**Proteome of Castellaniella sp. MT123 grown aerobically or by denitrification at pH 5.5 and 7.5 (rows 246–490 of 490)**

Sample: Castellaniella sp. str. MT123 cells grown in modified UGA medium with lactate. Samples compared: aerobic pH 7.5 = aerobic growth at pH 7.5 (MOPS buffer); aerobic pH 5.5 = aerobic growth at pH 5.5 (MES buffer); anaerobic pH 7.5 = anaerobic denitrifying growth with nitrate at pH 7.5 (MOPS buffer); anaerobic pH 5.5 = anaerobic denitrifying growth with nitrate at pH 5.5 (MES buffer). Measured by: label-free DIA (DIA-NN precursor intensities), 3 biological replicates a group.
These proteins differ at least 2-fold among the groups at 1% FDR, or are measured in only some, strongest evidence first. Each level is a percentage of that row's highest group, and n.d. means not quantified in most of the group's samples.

gene	name	aerobic pH 7.5	aerobic pH 5.5	anaerobic pH 7.5	anaerobic pH 5.5
GFF105	Cytochrome b561	n.d.	52	16	100
GFF2942	3-ketoacyl-CoA thiolase	100	33	56	35
GFF1897	Superoxide dismutase	100	82	38	34
GFF2339	Riboflavin biosynthesis protein RibD	100	16	95	15
GFF536	S-ribosylhomocysteine lyase	47	14	89	100
GFF1408	Lipoyl synthase	28	72	85	100
GFF1600	Ribonucleoside-diphosphate reductase 1 subunit beta	80	81	100	24
GFF949	Vitamin B12 transporter BtuB	19	97	100	44
GFF2206	Soluble epoxide hydrolase	37	100	16	30
GFF1305	Modulator of FtsH protease HflK	n.d.	100	n.d.	9
GFF1927	7-cyano-7-deazaguanine synthase	100	65	10	29
GFF1609	hypothetical protein	100	25	57	41
GFF2318	putative enoyl-CoA hydratase echA8	100	34	54	31
GFF86	Multidrug export protein EmrA	16	77	45	100
GFF1074	Putative peptidyl-prolyl cis-trans isomerase Cbf2	57	29	72	100
GFF1634	tRNA-modifying protein YgfZ	87	100	24	26
GFF1827	2-oxoisovalerate dehydrogenase subunit alpha	100	n.d.	19	n.d.
GFF922	putative FAD-linked oxidoreductase	38	100	48	58
GFF284	Leucine-, isoleucine-, valine-, threonine-, and alanine-binding protein	100	n.d.	14	n.d.
GFF2097	Long-chain-fatty-acid--CoA ligase	95	37	100	60
GFF1517	N-carbamoylsarcosine amidase	100	33	43	15
GFF1301	Putative mycofactocin system creatinine amidohydrolase family protein MftE	29	100	29	68
GFF2129	2-pyrone-4,6-dicarbaxylate hydrolase	100	28	59	n.d.
GFF1961	hypothetical protein	100	13	17	13
GFF274	NADPH-dependent 7-cyano-7-deazaguanine reductase	29	25	26	100
GFF408	Putative short-chain type dehydrogenase/reductase	100	42	67	29
GFF201	hypothetical protein	100	n.d.	21	n.d.
GFF1985	Nitrogen regulation protein NR(I)	13	100	n.d.	n.d.
GFF2359	hypothetical protein	100	52	39	40
GFF1449	hypothetical protein	100	n.d.	17	n.d.
GFF1156	Virulence sensor histidine kinase PhoQ	19	n.d.	84	100
GFF255	Phospho-2-dehydro-3-deoxyheptonate aldolase, Phe-sensitive	100	46	41	66
GFF1504	hypothetical protein	100	16	46	29
GFF445	HTH-type transcriptional regulator GbpR	100	19	20	22
GFF1975	sn-glycerol-3-phosphate import ATP-binding protein UgpC	100	65	18	44
GFF2469	Cyanophycin synthetase	65	100	38	77
GFF1766	Curved DNA-binding protein	100	31	47	41
GFF1258	Sulfite reductase	31	100	69	63
GFF2777	Inner membrane transport protein YajR	20	100	30	80
GFF838	C4-dicarboxylate-binding periplasmic protein DctP	100	30	57	n.d.
GFF783	Lactoylglutathione lyase	100	24	39	28
GFF1667	Dihydrolipoyl dehydrogenase	40	100	60	67
GFF1599	Ribonucleoside-diphosphate reductase 1 subunit alpha	73	70	100	31
GFF1501	Sulfide-quinone reductase	100	40	55	28
GFF533	4-hydroxybenzoate octaprenyltransferase	n.d.	17	78	100
GFF2134	hypothetical protein	100	38	68	28
GFF2130	4-hydroxy-4-methyl-2-oxoglutarate aldolase/4-carboxy-4-hydroxy-2-oxoadipate aldolase	100	22	58	12
GFF501	3-methylmercaptopropionyl-CoA dehydrogenase	100	26	60	34
GFF1263	Putative formate dehydrogenase	100	15	27	n.d.
GFF1675	Dihydrolipoyl dehydrogenase	100	20	75	41
GFF1359	Acylamidase	100	21	14	n.d.
GFF2707	Acyl-CoA dehydrogenase	100	32	49	29
GFF1281	ABC transporter arginine-binding protein 1	100	47	79	31
GFF2396	putative lipoprotein YiaD	100	44	32	32
GFF406	hypothetical protein	100	19	26	n.d.
GFF232	Lipopolysaccharide export system ATP-binding protein LptB	100	78	21	36
GFF139	hypothetical protein	29	32	100	89
GFF2596	2,5-diketo-D-gluconic acid reductase A	100	39	74	38
GFF1730	Transcriptional regulatory protein tctD	100	25	36	17
GFF2024	hypothetical protein	24	83	n.d.	100
GFF848	putative signaling protein	100	58	28	22
GFF2095	hypothetical protein	32	14	100	42
GFF2963	putative type I restriction enzymeP M protein	66	34	100	65
GFF1614	Silver exporting P-type ATPase	100	38	n.d.	15
GFF909	Ribosome hibernation promoting factor	100	24	25	48
GFF108	Disulfide-bond oxidoreductase YghU	27	28	100	97
GFF2618	Acid shock protein	100	40	48	36
GFF1391	Glycine betaine/proline betaine transport system ATP-binding protein ProV	n.d.	n.d.	100	17
GFF1297	hypothetical protein	100	22	95	56
GFF2290	L-lactate permease	100	79	61	35
GFF1601	hypothetical protein	19	100	68	48
GFF1030	3-oxoacyl-[acyl-carrier-protein] reductase FabG	32	23	100	72
GFF999	putative 5-dehydro-4-deoxyglucarate dehydratase	100	64	23	43
GFF927	putative glutamine ABC transporter permease protein GlnM	100	56	59	30
GFF442	2-ketogluconate reductase	100	72	35	25
GFF2342	hypothetical protein	100	30	70	41
GFF2734	Peptide chain release factor 3	23	100	48	55
GFF998	HTH-type transcriptional regulator LutR	100	73	35	53
GFF1595	hypothetical protein	44	100	22	43
GFF1668	Dihydrolipoyllysine-residue acetyltransferase component of pyruvate dehydrogenase complex	40	100	57	67
GFF2637	Nitrate transporter	n.d.	n.d.	20	100
GFF74	Aspartate 1-decarboxylase 2	39	100	57	72
GFF2437	putative S-adenosylmethionine-dependent methyltransferase/MSMEI 2290	74	100	34	94
GFF2292	Anthranilate phosphoribosyltransferase	69	100	46	69
GFF1511	Solute-binding protein	100	n.d.	46	n.d.
GFF1574	hypothetical protein	27	47	81	100
GFF2481	SCO1 protein	38	33	77	100
GFF2096	Bifunctional NAD(P)H-hydrate repair enzyme Nnr	20	n.d.	100	77
GFF842	Aryl-alcohol dehydrogenase	100	24	43	25
GFF2962	hypothetical protein	100	24	89	24
GFF1889	Bifunctional protein PutA	100	35	81	30
GFF704	Acetolactate synthase isozyme 2 large subunit	100	17	59	64
GFF229	Leucine-, isoleucine-, valine-, threonine-, and alanine-binding protein	100	54	41	45
GFF2858	3-dehydroquinate dehydratase	100	32	83	50
GFF2281	hypothetical protein	100	54	69	41
GFF604	Transcriptional regulatory protein OmpR	100	88	39	47
GFF1870	Cyclohex-1-ene-1-carbonyl-CoA dehydrogenase	34	100	79	77
GFF1788	Cyclic di-GMP phosphodiesterase Gmr	62	27	100	91
GFF222	DNA-binding protein HU-beta	100	47	52	53
GFF2817	hypothetical protein	71	27	79	100
GFF2699	hypothetical protein	100	25	32	n.d.
GFF2651	Pca regulon regulatory protein	100	40	19	21
GFF952	Methionine synthase	64	100	43	48
GFF254	putative FAD-linked oxidoreductase	100	52	49	56
GFF1628	Sulfate/thiosulfate import ATP-binding protein CysA	32	100	63	55
GFF2015	hypothetical protein	84	57	25	100
GFF2885	Long-chain-fatty-acid--CoA ligase	100	26	82	56
GFF2908	50S ribosomal protein L17	46	100	67	83
GFF1420	putative hydrolase YxeP	100	27	48	41
GFF2703	Acetyl-/propionyl-coenzyme A carboxylase alpha chain	100	30	61	28
GFF1006	1,4-dihydroxy-2-naphthoyl-CoA hydrolase	85	30	100	57
GFF468	CinA-like protein	100	46	73	40
GFF2189	4-hydroxyphenylpyruvate dioxygenase	100	32	50	40
GFF1593	hypothetical protein	100	40	55	31
GFF484	Holliday junction ATP-dependent DNA helicase RuvB	100	64	53	38
GFF2941	putative 3-hydroxyacyl-CoA dehydrogenase	100	38	57	37
GFF765	hypothetical protein	58	100	30	n.d.
GFF2283	2-octaprenylphenol hydroxylase	n.d.	38	29	100
GFF1747	Flagellin	72	n.d.	100	34
GFF2287	Anthranilate synthase component 1	48	100	67	87
GFF2466	hypothetical protein	71	22	100	61
GFF21	Flagellar hook-associated protein 2	100	46	48	22
GFF1887	High-affinity branched-chain amino acid transport ATP-binding protein LivF	100	22	28	22
GFF2620	putative cadmium-transporting ATPase	n.d.	n.d.	33	100
GFF2504	D-alanyl-D-alanine carboxypeptidase DacC	53	100	46	62
GFF371	Catabolite control protein A	95	78	33	100
GFF2280	Methyl-accepting chemotaxis protein III	100	47	97	65
GFF2842	Shikimate dehydrogenase (NADP(+))	100	32	46	41
GFF1448	HTH-type transcriptional repressor RspR	100	n.d.	33	n.d.
GFF2705	Acetyl-CoA acetyltransferase	100	49	69	57
GFF2282	putative thiol:disulfide interchange protein DsbC	43	100	76	90
GFF2507	Enoyl-CoA-hydratase	100	51	48	30
GFF500	D-hydantoinase	100	24	41	n.d.
GFF597	hypothetical protein	54	41	100	22
GFF1964	Glycerate dehydrogenase	100	54	66	36
GFF761	Glutarate-semialdehyde dehydrogenase DavD	88	42	100	80
GFF2981	GTP-binding protein TypA/BipA	45	100	78	100
GFF2493	hypothetical protein	100	54	49	42
GFF340	hypothetical protein	100	26	91	30
GFF1796	Beta-ketothiolase BktB	100	60	84	47
GFF1886	Lipopolysaccharide export system ATP-binding protein LptB	100	34	56	26
GFF2545	5,10-methylenetetrahydrofolate reductase	47	100	71	83
GFF2732	Bacterioferritin	100	46	81	53
GFF89	putative cold shock protein A	49	100	67	76
GFF2415	Homoserine O-acetyltransferase	34	100	31	40
GFF259	hypothetical protein	73	100	28	82
GFF2001	N-ethylmaleimide reductase	39	72	100	100
GFF1300	hypothetical protein	56	100	44	80
GFF469	hypothetical protein	100	31	73	61
GFF208	hypothetical protein	100	n.d.	23	n.d.
GFF2404	Rod shape-determining protein MreB	32	39	64	100
GFF1150	Phosphate-binding protein PstS	77	45	100	49
GFF860	L-threonine 3-dehydrogenase	99	48	86	100
GFF2670	Nodulation protein D 2	100	28	56	38
GFF1839	Aliphatic sulfonates import ATP-binding protein SsuB	47	100	57	68
GFF1088	Molybdopterin synthase catalytic subunit	100	27	57	39
GFF2350	50S ribosomal protein L13	48	100	79	80
GFF1388	Cyclopropane mycolic acid synthase 1	100	38	61	58
GFF299	Histone deacetylase-like amidohydrolase	100	48	76	35
GFF66	Motility protein B	37	75	84	100
GFF2655	hypothetical protein	25	100	43	69
GFF236	hypothetical protein	100	44	59	47
GFF858	putative signaling protein	100	27	58	76
GFF112	allantoicase	100	41	65	59
GFF2442	N-acetyl-alpha-D-glucosaminyl-diphospho-ditrans,o ctacis-undecaprenol 4-epimerase	97	27	100	80
GFF1005	Alkanal monooxygenase alpha chain	100	65	88	40
GFF887	Malonyl-[acyl-carrier protein] O-methyltransferase	36	60	100	95
GFF2362	Adenosine kinase	45	100	51	48
GFF1140	Putative pyrimidine permease RutG	88	100	28	74
GFF2868	30S ribosomal protein S12	49	100	74	85
GFF2496	2,3,4,5-tetrahydropyridine-2,6-dicarboxylate N-acetyltransferase	100	48	82	37
GFF1436	Glutathione S-transferase YfcF	100	53	53	41
GFF2825	Methionine aminotransferase	100	74	98	39
GFF769	hypothetical protein	100	75	46	45
GFF1038	hypothetical protein	100	68	41	45
GFF1103	tRNA-2-methylthio-N(6)-dimethylallyladenosine synthase	41	100	73	76
GFF1426	Putative peroxiredoxin bcp	100	48	67	43
GFF2083	23S rRNA (uracil(1939)-C(5))-methyltransferase RlmD	42	92	77	100
GFF2928	putative phospholipid-binding lipoprotein MlaA	43	58	87	100
GFF1767	hypothetical protein	48	76	78	100
GFF1202	hypothetical protein	82	42	100	58
GFF95	Ribonuclease	100	36	87	70
GFF1397	FKBP-type 16 kDa peptidyl-prolyl cis-trans isomerase	46	100	69	94
GFF1825	Lipoamide acyltransferase component of branched-chain alpha-keto acid dehydrogenase complex	100	n.d.	55	33
GFF250	tRNA-specific 2-thiouridylase MnmA	100	64	41	76
GFF1037	NAD(P)H dehydrogenase (quinone)	100	56	51	40
GFF2070	Exodeoxyribonuclease III	38	96	52	100
GFF78	Vitamin B12 transport ATP-binding protein BacA	100	46	59	44
GFF1003	Dihydroxy-acid dehydratase	75	44	100	72
GFF1102	PhoH-like protein	45	100	48	64
GFF2324	DNA polymerase III subunit epsilon	35	70	66	100
GFF2427	Teichoic acids export ATP-binding protein TagH	100	64	37	79
GFF1440	putative HTH-type transcriptional regulator YurK	100	62	30	48
GFF1661	Bifunctional uridylyltransferase/uridylyl-removing enzyme	84	100	33	32
GFF863	Sulfate adenylyltransferase subunit 2	48	92	100	81
GFF238	Glyoxylate/hydroxypyruvate reductase A	100	58	95	49
GFF2671	Carbon monoxide dehydrogenase small chain	100	n.d.	39	n.d.
GFF1189	hypothetical protein	74	42	100	70
GFF49	Flagellar hook protein FlgE	79	47	100	89
GFF886	Ribosomal protein S12 methylthiotransferase RimO	50	100	62	61
GFF781	1-acyl-sn-glycerol-3-phosphate acyltransferase	55	100	33	68
GFF929	Glutamine transport ATP-binding protein GlnQ	100	67	75	50
GFF2214	Succinyl-CoA:coenzyme A transferase	n.d.	100	n.d.	66
GFF1444	hypothetical protein	100	34	63	37
GFF1066	Hercynine oxygenase	100	50	91	49
GFF1851	Cysteine desulfurase IscS	55	49	100	85
GFF1841	Methyl-accepting chemotaxis protein I	n.d.	73	34	100
GFF1519	Acetophenone carboxylase delta subunit	44	34	100	89
GFF261	Cbb3-type cytochrome c oxidase subunit CcoP	100	57	49	78
GFF2795	Acryloyl-CoA reductase (NADH)	100	n.d.	40	n.d.
GFF1076	hypothetical protein	39	37	100	90
GFF2957	Nitronate monooxygenase	100	37	44	41
GFF822	Ribosomal RNA small subunit methyltransferase H	100	66	60	46
GFF2132	4-oxalomesaconate tautomerase	100	n.d.	42	n.d.
GFF2291	Anthranilate synthase component 2	60	100	45	70
GFF2883	hypothetical protein	100	47	86	48
GFF2368	UDP-N-acetylmuramate--L-alanyl-gamma-D-glutamyl-m eso-2,6-diaminoheptandioate ligase	83	100	93	40
GFF113	Peptidoglycan deacetylase	100	42	53	55
GFF2423	GDP-mannose 4,6-dehydratase	100	52	62	46
GFF1273	CRISPR-associated protein Csy1	66	n.d.	100	48
GFF2253	Nicotinamide-nucleotide amidohydrolase PncC	100	47	60	43
GFF565	Large ribosomal RNA subunit accumulation protein YceD	38	100	37	64
GFF332	Aspartate racemase	100	71	45	58
GFF1013	hypothetical protein	100	82	40	57
GFF2560	Glutamine--fructose-6-phosphate aminotransferase [isomerizing]	61	100	47	63
GFF850	Glutamyl-tRNA reductase	46	100	39	91
GFF555	Sigma-E factor regulatory protein RseB	100	62	69	48
GFF328	Inner membrane protein YbhI	100	69	47	43
GFF264	Cbb3-type cytochrome c oxidase subunit CcoN1	100	75	46	82
GFF182	Tetrathionate sensor histidine kinase TtrS	100	50	77	89
GFF830	Dihydroorotase	100	42	73	50
GFF962	Cell division protein ZapD	100	56	59	44
GFF2592	Cyclic di-GMP phosphodiesterase Gmr	100	49	54	53
GFF1704	tRNA-dihydrouridine(20/20a) synthase	44	90	46	100
GFF2964	RNA polymerase-associated protein RapA	100	48	93	84
GFF1299	L-lactate dehydrogenase	100	49	76	72
GFF1978	Hydrogen peroxide-inducible genes activator	76	46	100	60
GFF1384	LPS-assembly lipoprotein LptE	49	47	73	100
GFF1224	HTH-type transcriptional regulator ZntR	100	47	67	47
GFF226	hypothetical protein	100	67	73	49
GFF2996	Biphenyl 2,3-dioxygenase subunit alpha	49	66	71	100
GFF1229	hypothetical protein	n.d.	n.d.	100	86
GFF1527	hypothetical protein	n.d.	n.d.	100	96
GFF1606	Mercuric reductase	n.d.	n.d.	99	100
GFF875	hypothetical protein	100	n.d.	n.d.	n.d.